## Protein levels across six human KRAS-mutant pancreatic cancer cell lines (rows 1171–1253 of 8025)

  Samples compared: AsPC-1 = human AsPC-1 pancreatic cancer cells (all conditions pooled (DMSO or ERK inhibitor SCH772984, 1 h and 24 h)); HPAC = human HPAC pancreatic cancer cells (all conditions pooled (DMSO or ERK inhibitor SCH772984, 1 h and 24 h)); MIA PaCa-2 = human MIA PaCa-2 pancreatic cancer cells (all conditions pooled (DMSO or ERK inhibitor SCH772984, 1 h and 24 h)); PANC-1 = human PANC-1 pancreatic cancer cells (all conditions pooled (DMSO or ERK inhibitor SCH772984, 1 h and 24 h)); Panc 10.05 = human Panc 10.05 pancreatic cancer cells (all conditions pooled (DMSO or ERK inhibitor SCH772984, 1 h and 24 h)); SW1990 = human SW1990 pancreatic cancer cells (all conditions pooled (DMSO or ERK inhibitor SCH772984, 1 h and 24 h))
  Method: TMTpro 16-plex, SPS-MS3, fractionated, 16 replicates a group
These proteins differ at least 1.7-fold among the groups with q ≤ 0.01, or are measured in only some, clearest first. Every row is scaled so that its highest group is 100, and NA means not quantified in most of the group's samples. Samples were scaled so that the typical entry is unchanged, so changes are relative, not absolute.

BRPF1 (Peregrin): AsPC-1 = 25, HPAC = 100, MIA PaCa-2 = 41, PANC-1 = 22, Panc 10.05 = 12, SW1990 = 3; MROH6 (Maestro heat-like repeat-containing protein family member 6): AsPC-1 = 16, HPAC = 10, MIA PaCa-2 = NA, PANC-1 = NA, Panc 10.05 = 100, SW1990 = 3; ESPL1 (Separin): AsPC-1 = 33, HPAC = 3, MIA PaCa-2 = 64, PANC-1 = 37, Panc 10.05 = 40, SW1990 = 100; AXIN1 (Axin-1): AsPC-1 = 100, HPAC = NA, MIA PaCa-2 = 94, PANC-1 = 7, Panc 10.05 = 5, SW1990 = 3; PIAS2 (E3 SUMO-protein ligase PIAS2): AsPC-1 = NA, HPAC = 3, MIA PaCa-2 = 100, PANC-1 = NA, Panc 10.05 = 4, SW1990 = NA; ZNF655 (Zinc finger protein 655): AsPC-1 = 68, HPAC = 3, MIA PaCa-2 = 9, PANC-1 = 100, Panc 10.05 = 88, SW1990 = 46; SH3BP5L (SH3 domain-binding protein 5-like): AsPC-1 = 76, HPAC = 100, MIA PaCa-2 = 36, PANC-1 = 29, Panc 10.05 = 3, SW1990 = 44; AP5Z1 (AP-5 complex subunit zeta-1): AsPC-1 = 100, HPAC = 3, MIA PaCa-2 = 81, PANC-1 = 25, Panc 10.05 = NA, SW1990 = 11; PODXL (Podocalyxin): AsPC-1 = 8, HPAC = 84, MIA PaCa-2 = 50, PANC-1 = 3, Panc 10.05 = 25, SW1990 = 100; CABYR (Calcium-binding tyrosine phosphorylation-regulated protein): AsPC-1 = NA, HPAC = 100, MIA PaCa-2 = NA, PANC-1 = 3, Panc 10.05 = 23, SW1990 = NA; LHPP (Phospholysine phosphohistidine inorganic pyrophosphate phosphatase): AsPC-1 = 5, HPAC = 22, MIA PaCa-2 = 9, PANC-1 = 100, Panc 10.05 = 27, SW1990 = 3; MAP3K5 (Mitogen-activated protein kinase kinase kinase 5): AsPC-1 = 100, HPAC = 35, MIA PaCa-2 = 3, PANC-1 = NA, Panc 10.05 = 6, SW1990 = 43; EZH2 (Histone-lysine N-methyltransferase EZH2): AsPC-1 = 4, HPAC = 6, MIA PaCa-2 = 6, PANC-1 = 11, Panc 10.05 = 100, SW1990 = 3; PCGF2 (Polycomb group RING finger protein 2): AsPC-1 = 4, HPAC = 17, MIA PaCa-2 = 34, PANC-1 = 11, Panc 10.05 = 3, SW1990 = 100.
ARL6 (ADP-ribosylation factor-like protein 6): AsPC-1 = 3, HPAC = 9, MIA PaCa-2 = 5, PANC-1 = 100, Panc 10.05 = NA, SW1990 = 7; ACP6 (Lysophosphatidic acid phosphatase type 6): AsPC-1 = 31, HPAC = 100, MIA PaCa-2 = 44, PANC-1 = 3, Panc 10.05 = 71, SW1990 = 41; DXO (Decapping and exoribonuclease protein): AsPC-1 = 3, HPAC = 15, MIA PaCa-2 = NA, PANC-1 = 57, Panc 10.05 = NA, SW1990 = 100; ACVR1 (Activin receptor type-1): AsPC-1 = 100, HPAC = 28, MIA PaCa-2 = NA, PANC-1 = 25, Panc 10.05 = NA, SW1990 = 4; NDFIP1 (NEDD4 family-interacting protein 1): AsPC-1 = 60, HPAC = 100, MIA PaCa-2 = 5, PANC-1 = 4, Panc 10.05 = 10, SW1990 = NA; FN3K (Fructosamine-3-kinase): AsPC-1 = 31, HPAC = 6, MIA PaCa-2 = 84, PANC-1 = 100, Panc 10.05 = 4, SW1990 = 48; RALGPS2 (Ras-specific guanine nucleotide-releasing factor RalGPS2): AsPC-1 = 100, HPAC = 80, MIA PaCa-2 = 4, PANC-1 = NA, Panc 10.05 = 46, SW1990 = 23; SLC19A1 (Reduced folate transporter): AsPC-1 = 4, HPAC = 100, MIA PaCa-2 = 62, PANC-1 = 20, Panc 10.05 = NA, SW1990 = 7; GGNBP2 (Gametogenetin-binding protein 2): AsPC-1 = 9, HPAC = 100, MIA PaCa-2 = 23, PANC-1 = 4, Panc 10.05 = 4, SW1990 = 31; ABCD4 (Lysosomal cobalamin transporter ABCD4): AsPC-1 = NA, HPAC = 4, MIA PaCa-2 = NA, PANC-1 = NA, Panc 10.05 = NA, SW1990 = 100; IFFO2 (Intermediate filament family orphan 2): AsPC-1 = 4, HPAC = 42, MIA PaCa-2 = 4, PANC-1 = 100, Panc 10.05 = NA, SW1990 = 34; FANCG (Fanconi anemia group G protein): AsPC-1 = 39, HPAC = NA, MIA PaCa-2 = 26, PANC-1 = 10, Panc 10.05 = 100, SW1990 = 4; TPM3 (Tropomyosin alpha-3 chain): AsPC-1 = 8, HPAC = 7, MIA PaCa-2 = 4, PANC-1 = 6, Panc 10.05 = 8, SW1990 = 100; ILRUN (Protein ILRUN): AsPC-1 = 6, HPAC = 4, MIA PaCa-2 = 89, PANC-1 = NA, Panc 10.05 = 100, SW1990 = 75.
B2M (Beta-2-microglobulin): AsPC-1 = 30, HPAC = 16, MIA PaCa-2 = 4, PANC-1 = 54, Panc 10.05 = 100, SW1990 = 15; SORBS1 (Sorbin and SH3 domain-containing protein 1): AsPC-1 = NA, HPAC = 39, MIA PaCa-2 = NA, PANC-1 = 100, Panc 10.05 = NA, SW1990 = 4; LRRC8A (Volume-regulated anion channel subunit LRRC8A): AsPC-1 = 4, HPAC = 100, MIA PaCa-2 = 14, PANC-1 = 28, Panc 10.05 = 29, SW1990 = 45; AGPAT1 (1-acyl-sn-glycerol-3-phosphate acyltransferase alpha): AsPC-1 = 38, HPAC = 6, MIA PaCa-2 = 4, PANC-1 = 7, Panc 10.05 = 9, SW1990 = 100; SVBP (Small vasohibin-binding protein): AsPC-1 = 19, HPAC = 12, MIA PaCa-2 = 4, PANC-1 = 9, Panc 10.05 = NA, SW1990 = 100; PKN3 (Serine/threonine-protein kinase N3): AsPC-1 = NA, HPAC = 100, MIA PaCa-2 = 4, PANC-1 = NA, Panc 10.05 = NA, SW1990 = 100; SEMA3A (Semaphorin-3A): AsPC-1 = NA, HPAC = 28, MIA PaCa-2 = 100, PANC-1 = NA, Panc 10.05 = 4, SW1990 = 16; WDCP (WD repeat and coiled-coil-containing protein): AsPC-1 = NA, HPAC = 4, MIA PaCa-2 = 100, PANC-1 = 53, Panc 10.05 = 25, SW1990 = 12; DDC (Aromatic-L-amino-acid decarboxylase): AsPC-1 = 100, HPAC = NA, MIA PaCa-2 = NA, PANC-1 = 4, Panc 10.05 = NA, SW1990 = NA; FAIM (Fas apoptotic inhibitory molecule 1): AsPC-1 = 4, HPAC = 30, MIA PaCa-2 = 100, PANC-1 = 18, Panc 10.05 = 14, SW1990 = 16; GGT1/GGT3P/GGT2P (Glutathione hydrolase 1 proenzyme): AsPC-1 = 100, HPAC = NA, MIA PaCa-2 = 41, PANC-1 = NA, Panc 10.05 = NA, SW1990 = 4; SLC27A1 (Long-chain fatty acid transport protein 1): AsPC-1 = 21, HPAC = 27, MIA PaCa-2 = 100, PANC-1 = 4, Panc 10.05 = 21, SW1990 = 69; MNX1 (Motor neuron and pancreas homeobox protein 1): AsPC-1 = 5, HPAC = 4, MIA PaCa-2 = 100, PANC-1 = 34, Panc 10.05 = NA, SW1990 = 21; GALM (Galactose mutarotase): AsPC-1 = 100, HPAC = 16, MIA PaCa-2 = 4, PANC-1 = 12, Panc 10.05 = 9, SW1990 = 18.
GBP4 (Guanylate-binding protein 4): AsPC-1 = 4, HPAC = 100, MIA PaCa-2 = NA, PANC-1 = NA, Panc 10.05 = 68, SW1990 = 60; ABL2 (Tyrosine-protein kinase ABL2): AsPC-1 = 4, HPAC = 25, MIA PaCa-2 = 45, PANC-1 = 56, Panc 10.05 = 100, SW1990 = 39; POLE2 (DNA polymerase epsilon subunit 2): AsPC-1 = NA, HPAC = 70, MIA PaCa-2 = 40, PANC-1 = 100, Panc 10.05 = 48, SW1990 = 4; SUMF1 (Formylglycine-generating enzyme): AsPC-1 = 100, HPAC = 36, MIA PaCa-2 = 57, PANC-1 = 20, Panc 10.05 = 80, SW1990 = 4; DAAM1 (Disheveled-associated activator of morphogenesis 1): AsPC-1 = NA, HPAC = 100, MIA PaCa-2 = 4, PANC-1 = 11, Panc 10.05 = 5, SW1990 = 87; ELP6 (Elongator complex protein 6): AsPC-1 = 100, HPAC = 4, MIA PaCa-2 = 25, PANC-1 = 25, Panc 10.05 = 11, SW1990 = 11; IKBIP (Inhibitor of nuclear factor kappa-B kinase-interacting protein): AsPC-1 = 100, HPAC = 4, MIA PaCa-2 = 16, PANC-1 = 28, Panc 10.05 = 4, SW1990 = 27; R3HCC1 (R3H and coiled-coil domain-containing protein 1): AsPC-1 = NA, HPAC = 12, MIA PaCa-2 = 11, PANC-1 = 4, Panc 10.05 = NA, SW1990 = 100; ZNF280C (Zinc finger protein 280C): AsPC-1 = 17, HPAC = 38, MIA PaCa-2 = 68, PANC-1 = 100, Panc 10.05 = 4, SW1990 = 32; DYRK1B (Dual specificity tyrosine-phosphorylation-regulated kinase 1B): AsPC-1 = 11, HPAC = 4, MIA PaCa-2 = 15, PANC-1 = 100, Panc 10.05 = 6, SW1990 = 5; MEF2D (Myocyte-specific enhancer factor 2D): AsPC-1 = 100, HPAC = 56, MIA PaCa-2 = 18, PANC-1 = 42, Panc 10.05 = 4, SW1990 = 76; SLC1A3 (Excitatory amino acid transporter 1): AsPC-1 = NA, HPAC = 100, MIA PaCa-2 = NA, PANC-1 = 13, Panc 10.05 = NA, SW1990 = 4; GYG1 (Glycogenin-1): AsPC-1 = 4, HPAC = 10, MIA PaCa-2 = 28, PANC-1 = 100, Panc 10.05 = 19, SW1990 = 25; OGFOD2 (2-oxoglutarate and iron-dependent oxygenase domain-containing protein 2): AsPC-1 = 36, HPAC = NA, MIA PaCa-2 = 100, PANC-1 = 8, Panc 10.05 = 5, SW1990 = 4.
COL18A1 (Collagen alpha-1(XVIII) chain): AsPC-1 = 9, HPAC = 4, MIA PaCa-2 = 89, PANC-1 = 100, Panc 10.05 = 4, SW1990 = 19; TNRC6C (Trinucleotide repeat-containing gene 6C protein): AsPC-1 = NA, HPAC = NA, MIA PaCa-2 = 100, PANC-1 = 14, Panc 10.05 = NA, SW1990 = 4; NFX1 (Transcriptional repressor NF-X1): AsPC-1 = 39, HPAC = 4, MIA PaCa-2 = 24, PANC-1 = 33, Panc 10.05 = 100, SW1990 = 35; PDSS2 (All trans-polyprenyl-diphosphate synthase PDSS2): AsPC-1 = 4, HPAC = 100, MIA PaCa-2 = 37, PANC-1 = 58, Panc 10.05 = 10, SW1990 = 18; ZC3H8 (Zinc finger CCCH domain-containing protein 8): AsPC-1 = 4, HPAC = 50, MIA PaCa-2 = 100, PANC-1 = 14, Panc 10.05 = 4, SW1990 = 50; ZCCHC7 (Zinc finger CCHC domain-containing protein 7): AsPC-1 = 4, HPAC = NA, MIA PaCa-2 = 100, PANC-1 = 43, Panc 10.05 = 12, SW1990 = 13; SREBF2 (Sterol regulatory element-binding protein 2): AsPC-1 = NA, HPAC = 8, MIA PaCa-2 = NA, PANC-1 = NA, Panc 10.05 = 100, SW1990 = 4; PPT2 (Lysosomal thioesterase PPT2): AsPC-1 = 46, HPAC = NA, MIA PaCa-2 = 100, PANC-1 = 4, Panc 10.05 = 5, SW1990 = 44; CHD3 (Chromodomain-helicase-DNA-binding protein 3): AsPC-1 = 4, HPAC = 100, MIA PaCa-2 = 10, PANC-1 = 9, Panc 10.05 = 36, SW1990 = 18; ZCCHC9 (Zinc finger CCHC domain-containing protein 9): AsPC-1 = 4, HPAC = 15, MIA PaCa-2 = 51, PANC-1 = 100, Panc 10.05 = 16, SW1990 = 16; APOBEC3G (DNA dC->dU-editing enzyme APOBEC-3G): AsPC-1 = NA, HPAC = NA, MIA PaCa-2 = 4, PANC-1 = 4, Panc 10.05 = 100, SW1990 = 4; UBE2G1 (Ubiquitin-conjugating enzyme E2 G1): AsPC-1 = 54, HPAC = 4, MIA PaCa-2 = 100, PANC-1 = 40, Panc 10.05 = 4, SW1990 = 16; SIPA1 (Signal-induced proliferation-associated protein 1): AsPC-1 = 100, HPAC = 11, MIA PaCa-2 = 11, PANC-1 = 50, Panc 10.05 = 4, SW1990 = 84; LGALS3BP (Galectin-3-binding protein): AsPC-1 = 82, HPAC = 100, MIA PaCa-2 = 8, PANC-1 = 4, Panc 10.05 = 51, SW1990 = 74.
TLCD1 (TLC domain-containing protein 1): AsPC-1 = 20, HPAC = 31, MIA PaCa-2 = 4, PANC-1 = 12, Panc 10.05 = 100, SW1990 = 10; HABP2 (Factor VII-activating protease): AsPC-1 = NA, HPAC = 19, MIA PaCa-2 = 4, PANC-1 = NA, Panc 10.05 = 100, SW1990 = 26; GSTCD (Glutathione S-transferase C-terminal domain-containing protein): AsPC-1 = 71, HPAC = 73, MIA PaCa-2 = 100, PANC-1 = 88, Panc 10.05 = 40, SW1990 = 4; GINS2 (DNA replication complex GINS protein PSF2): AsPC-1 = 31, HPAC = 100, MIA PaCa-2 = 69, PANC-1 = 4, Panc 10.05 = 17, SW1990 = 5; PAN2 (PAN2-PAN3 deadenylation complex catalytic subunit PAN2): AsPC-1 = 41, HPAC = 4, MIA PaCa-2 = 43, PANC-1 = NA, Panc 10.05 = 44, SW1990 = 100; CMTR2 (Cap-specific mRNA (nucleoside-2'-O-)-methyltransferase 2): AsPC-1 = 31, HPAC = 10, MIA PaCa-2 = 29, PANC-1 = 4, Panc 10.05 = 100, SW1990 = NA; ZNF644 (Zinc finger protein 644): AsPC-1 = 4, HPAC = 48, MIA PaCa-2 = 56, PANC-1 = 100, Panc 10.05 = 43, SW1990 = 46; BCAR3 (Breast cancer anti-estrogen resistance protein 3): AsPC-1 = 4, HPAC = 100, MIA PaCa-2 = 19, PANC-1 = 13, Panc 10.05 = 28, SW1990 = 38; CPPED1 (Serine/threonine-protein phosphatase CPPED1): AsPC-1 = 100, HPAC = 17, MIA PaCa-2 = 4, PANC-1 = 8, Panc 10.05 = 40, SW1990 = 24; NSD3 (Histone-lysine N-methyltransferase NSD3): AsPC-1 = 40, HPAC = 100, MIA PaCa-2 = 37, PANC-1 = 4, Panc 10.05 = 11, SW1990 = 97; CORO1A (Coronin-1A): AsPC-1 = 12, HPAC = 5, MIA PaCa-2 = 13, PANC-1 = 17, Panc 10.05 = 4, SW1990 = 100; LRIF1 (Ligand-dependent nuclear receptor-interacting factor 1): AsPC-1 = 4, HPAC = 21, MIA PaCa-2 = 100, PANC-1 = 27, Panc 10.05 = 50, SW1990 = 47; PLPP3 (Phospholipid phosphatase 3): AsPC-1 = 14, HPAC = 100, MIA PaCa-2 = 4, PANC-1 = 27, Panc 10.05 = NA, SW1990 = NA.